## Protein levels in Drosophila melanogaster testes after germline RNAi of Dnaaf4, CG13901 or CG18472

Whole testes were taken from young adult males in which Bam-Gal4 drove RNAi in the male germline, compared with a control carrying the KK background line. Dnaaf4 (CG14921) is a dynein axonemal assembly factor that works with Dnaaf6 in an R2TP-like co-chaperone complex to pre-assemble axonemal dynein motors in the cytoplasm, which sperm need in order to swim. Unlike human DNAAF4, the fly protein is truncated and lacks the TPR domain proposed to recruit HSP90, and it does not bind Hsp90. CG13901 encodes the fly homologue of DPCD, another protein linked to motile cilia, and CG18472 is a further germline RNAi target in the same experiment.

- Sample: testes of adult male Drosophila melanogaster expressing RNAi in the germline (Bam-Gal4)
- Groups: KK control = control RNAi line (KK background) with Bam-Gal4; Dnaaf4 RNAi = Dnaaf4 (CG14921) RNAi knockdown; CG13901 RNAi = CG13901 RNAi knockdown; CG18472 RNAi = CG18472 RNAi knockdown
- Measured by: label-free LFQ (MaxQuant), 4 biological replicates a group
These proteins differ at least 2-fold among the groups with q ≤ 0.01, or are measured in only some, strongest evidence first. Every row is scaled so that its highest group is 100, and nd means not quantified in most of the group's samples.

| symbol | accession | protein | KK control | Dnaaf4 RNAi | CG13901 RNAi | CG18472 RNAi |
| --- | --- | --- | --- | --- | --- | --- |
| Dmel\CG13901 | Q9W0M5 | Protein DPCD | 99 | 72 | <1 | 100 |
| Dnaaf4 | Q9VKJ5 | Dynein axonemal assembly factor 4 | 54 | <1 | 27 | 100 |
| 15878 | Q9W041 | AT18493p | 100 | 17 | 3 | 12 |
| GstO3 | Q9VSL2 | Glutathione S transferase O3 | 75 | 95 | 25 | 100 |
| tous | Q9W235 | FI01301p | 100 | 48 | 32 | 43 |
| Dmel\CG14609 | Q8T3W3 | AT27838p | 100 | 43 | 37 | 33 |
| Nop17l | Q0E9G3 | Protein kintoun | 51 | 100 | 37 | 91 |

DPCD is not detected in CG13901 knockdown testes, and Dnaaf4 falls to about 1% of its peak in Dnaaf4 knockdown testes, so each of these targets is lowest in its own knockdown. Kintoun (Nop17l), the fly homologue of the dynein assembly factor DNAAF2, is highest in Dnaaf4 knockdown testes. Very few proteins change across the groups, and because the knockdown is germline-specific, somatic cells of the testis are not directly affected.